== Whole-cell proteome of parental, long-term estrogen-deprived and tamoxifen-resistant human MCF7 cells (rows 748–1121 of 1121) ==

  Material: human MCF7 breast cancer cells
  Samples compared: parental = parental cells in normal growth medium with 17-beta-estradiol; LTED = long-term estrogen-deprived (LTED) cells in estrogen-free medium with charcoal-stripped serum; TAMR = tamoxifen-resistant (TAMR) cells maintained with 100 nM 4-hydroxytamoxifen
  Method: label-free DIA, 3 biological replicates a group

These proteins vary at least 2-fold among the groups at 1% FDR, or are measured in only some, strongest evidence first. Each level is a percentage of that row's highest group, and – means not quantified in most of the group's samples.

gene	parental	LTED	TAMR
CRACR2A	39	–	100
TRA2A	71	100	46
SVIP	42	100	79
TRMT10A	100	41	54
SLC35A1	49	97	100
RTCA	100	93	47
RIOK1	100	46	80
GLUL	100	69	42
WFS1	64	100	43
MTCH1	46	55	100
FAM3A	48	76	100
SQOR	49	100	88
TRAM2	30	–	100
NIT1	70	100	46
CES2	35	100	66
NBEA	37	100	38
NUP42	52	100	38
PHLDA2	54	100	41
CAPG	100	43	40
NIPSNAP3A	40	53	100
VARS1	77	50	100
ECHDC1	69	100	45
ADAP1	42	100	47
GALNT14	50	42	100
CPT1A	79	44	100
ARRB2	100	48	59
ANXA9	100	71	42
SPAG5	100	36	56
TANGO2	55	100	40
BLVRB	75	50	100
CLUH	100	43	68
MAP1S	48	100	90
LMF2	44	100	58
GLG1	100	47	92
FNBP1	42	72	100
GNG12	46	100	36
ARHGAP5	49	100	70
MARS2	54	50	100
SNX24	100	44	53
ILRUN	65	40	100
FEZ2	80	100	42
DECR1	48	100	56
PPP3CB	100	48	77
KLC3	100	42	57
SURF6	65	30	100
CNNM1	33	–	100
PTPN6	46	61	100
CD276	99	100	44
KCTD3	100	44	61
MATK	100	38	77
VPS36	100	62	49
ADD1	70	100	49
ELAC2	100	50	93
KLHDC2	47	100	50
SH3KBP1	44	100	55
PARP12	100	35	86
TACC2	100	66	44
RHPN2	77	50	100
MBOAT7	46	100	34
BCAS1	–	100	34
SYTL1	56	100	46
RIPK2	46	100	82
EPM2AIP1	47	100	72
TRIM16	47	51	100
NOPCHAP1	100	45	79
ULK3	51	100	50
GALE	100	59	49
NUMBL	100	57	47
HLA-A	100	27	38
CD47	100	64	47
SPDEF	78	50	100
KIF22	61	100	44
URI1	100	46	71
TENT4B	91	46	100
AP1S2	100	55	34
CYP1B1	31	100	–
ATF2	55	100	34
MTMR10	42	100	45
ZFAND5	100	43	91
SCD5	100	37	28
FREM2	50	57	100
NR1H2	31	100	86
LRRFIP2	47	100	53
TCIRG1	100	33	40
PIAS2	97	36	100
LAMC1	41	100	82
DPYSL5	32	100	–
MAP2	–	100	30
FHIP2A	75	100	49
CTIF	100	46	58
ROGDI	49	100	39
ZC3H8	70	46	100
CDC123	100	44	68
RPL36AL	39	100	77
TTC7A	100	50	42
DAP	44	100	64
EPB41L5	48	62	100
RTL8A	40	100	97
SH3PXD2B	100	92	48
MISP3	46	100	39
NCOR2	100	45	67
CUTC	100	50	93
IFIT5	100	47	79
NCBP2AS2	34	50	100
HIP1	100	71	43
LCP1	27	42	100
DENND4A	43	84	100
CDCA3	51	41	100
ARHGAP32	55	100	40
S100A10	45	100	42
PI4K2B	47	100	72
GALNT12	45	100	53
SPHK1	100	–	41
ZFAND3	39	59	100
DDX21	100	42	87
MICA	37	97	100
STAT1	100	40	43
TRIM21	100	39	92
RRP15	100	37	85
ARHGEF10	100	71	48
ISCA1	59	42	100
MDC1	55	46	100
ERBB2	44	100	67
OCLN	100	48	63
ASNS	46	100	45
AEBP2	100	44	62
C6orf132	100	41	52
TEAD3	46	62	100
C15orf61	43	60	100
NAF1	89	47	100
KPNA2	100	47	76
UTP4	100	37	69
ATP1B3	50	92	100
RAB25	84	100	42
LPP	48	100	52
ZNF22	41	100	67
IFRD2	100	44	65
SPTSSB	30	100	47
UBE2T	82	43	100
RAB28	35	100	37
ZFC3H1	100	45	65
POTEI	32	100	99
SLCO4A1	45	85	100
OSBPL5	100	90	44
SLC33A1	59	100	46
GPSM1	61	100	42
FPGS	90	45	100
NTMT1	65	49	100
DNA2	100	53	46
MROH1	33	100	51
PTPMT1	46	49	100
SNX18	100	47	84
ROR2	38	–	100
HDAC6	68	100	48
EPS8L1	100	49	60
RBCK1	57	100	43
CHN1	39	100	98
KANK2	57	100	40
SCPEP1	47	61	100
MRFAP1L2	44	100	55
PNMA1	77	100	49
MAGI1	46	82	100
CSTB	62	100	48
TOP2B	45	100	69
LLGL2	45	100	49
CD99	87	100	41
PCBP4	50	38	100
RAB19	100	60	43
TBX2	70	100	47
STK32C	63	100	43
TMEM120A	100	43	45
CDC42EP1	60	44	100
RWDD2B	80	100	43
MYO5B	53	100	41
BET1	36	100	53
SORL1	68	46	100
CD320	100	44	59
NXT2	30	77	100
TMEM11	71	49	100
TTC39C	100	78	49
GALNT10	43	79	100
RNASEH1	100	45	71
TMCO4	54	100	37
H1-4	36	100	62
ZYX	45	100	60
GALC	79	100	38
UBE2L6	100	42	66
WDFY3	45	100	57
SULF2	100	58	45
ELF3	39	–	100
MAN2C1	81	100	42
MCEE	37	61	100
JOSD2	61	100	36
WDR41	100	48	62
CYBA	100	–	45
QSOX1	74	100	41
PCK2	56	100	35
VANGL1	100	68	48
MINK1	97	47	100
ABCC3	58	100	34
DYRK1A	59	100	45
USP25	43	100	41
ETNK1	100	79	44
GPRASP2	93	100	41
TAP2	43	–	100
UTP15	100	38	64
ANKRD39	100	42	50
PEX7	44	100	56
SYNGR1	38	48	100
LONP1	58	100	50
NEMP1	79	100	49
CCNDBP1	50	100	71
VAMP2	79	40	100
ACYP2	47	100	52
KIF13B	45	100	74
CYTH1	96	42	100
TMPPE	66	100	43
ZNF740	42	100	67
DEGS2	100	96	38
PDRG1	100	50	79
SCAPER	42	100	56
EVL	100	84	37
FANCD2	57	100	44
SDHA	66	46	100
OPTN	42	100	81
PSMB10	78	39	100
ETNK2	100	–	45
TMEM237	49	100	42
GRAMD4	69	100	44
CNN2	50	100	54
JMJD6	83	50	100
CASTOR2	57	100	47
ING4	44	55	100
ZFYVE1	51	100	49
GPATCH4	100	48	69
KCTD21	41	100	43
DNAJC14	60	100	47
THYN1	77	100	49
TMEM38B	64	48	100
MICOS13	46	100	83
REEP5	46	74	100
RABL2A/RABL2B	59	100	37
ADGRE5	100	40	65
TOR3A	100	49	92
CADPS2	37	86	100
VCPKMT	59	100	43
ATP8B1	36	100	96
TBC1D9	70	100	47
ZKSCAN8	40	61	100
ANGEL2	100	46	88
USP28	100	49	59
B4GALNT1	42	100	44
MARVELD2	100	93	45
CDK18	82	45	100
VAT1	95	100	49
RIPOR1	48	82	100
SLC66A3	52	45	100
RAB20	36	84	100
NFIA	100	46	90
STARD3	44	100	62
TEAD4	95	36	100
MAGED4	100	47	44
NME2	69	45	100
COL18A1	100	89	36
APAF1	48	100	52
ANKIB1	49	100	52
TMEM230	45	100	65
SPATS2L	47	100	44
ORMDL2	44	100	54
ZNRF1	100	49	49
RBM41	47	46	100
JARID2	100	42	51
PPOX	100	95	40
WDR24	46	100	60
MANBA	49	100	70
ITPR3	48	69	100
ZDHHC21	45	100	70
COA8	98	39	100
FRA10AC1	100	77	49
YBX2	100	50	61
TMEM184A	100	81	44
SEMA3C	49	100	54
VMA21	43	100	89
ERLIN1	100	45	81
CTH	100	–	38
BRSK2	40	69	100
GPSM2	100	66	41
SLC25A46	40	49	100
OGFRL1	44	100	64
ALKBH7	64	44	100
SGO1	40	100	76
MON1A	93	41	100
SLC25A21	100	80	47
CDR2L	49	100	88
SDR39U1	46	100	60
HYAL2	100	–	44
MAPKAP1	48	82	100
HELZ2	100	53	43
C11orf52	47	100	64
PKP4	48	100	58
CRELD2	100	53	49
VPS37C	50	100	63
CCDC127	50	58	100
CLCN3	43	100	67
SGSH	43	100	58
PACSIN3	50	80	100
ICE1	54	48	100
PLCG2	100	45	–
NINJ1	49	95	100
KNSTRN	100	44	57
UNC13D	100	48	–
SAMHD1	100	50	75
P2RX4	44	100	73
ARHGAP39	49	71	100
SLC25A40	51	100	50
AP1S3	54	48	100
SLC12A9	50	100	58
KHNYN	45	100	78
TUSC3	45	100	–
GPC6	100	46	–
PTOV1	66	100	49
FAM219B	44	100	58
SDHC	99	48	100
TMEM263	49	52	100
PKN3	45	100	79
EOLA1/EOLA2	43	100	95
AMD1	100	48	85
NUDT19	59	50	100
ALS2	45	100	60
ALG11	100	46	60
AHDC1	95	100	43
GLB1L2	63	47	100
B3GALNT1	57	100	49
LTBP1	63	49	100
TPT1	100	48	65
FCHSD1	74	100	45
GCH1	45	100	82
PPP1R9A	45	100	57
QSER1	94	49	100
GGT7	42	100	–
TLE1	100	100	47
PIMREG	100	47	49
SENP7	62	100	49
GAMT	49	100	94
ALG8	80	49	100
CUEDC1	100	47	71
ALAS1	45	100	80
WDR62	88	100	48
ESRRA	100	47	85
STARD4	49	100	48
BLOC1S4	68	100	48
SPIN2A/SPIN2B	46	100	50
MNX1	100	49	97
SEMA4B	87	100	48
GLUD2	100	65	47
CEBPZ	100	49	60
ENOX2	53	45	100
FNDC3A	100	86	49
AGPAT1	55	50	100
MYORG	100	49	58
WDR59	49	100	68
SLC38A10	100	49	79
ZNF335	49	100	96
SNX19	49	100	72
R3HCC1L	87	100	49
EPHB2	80	100	49
TMEM41A	48	72	100
NOTCH1	100	–	50
SREK1IP1	100	74	49
SYT12	100	–	63
TRIP6	100	–	80
SUSD2	100	–	–
CALB2	100	–	–
GNB4	100	–	–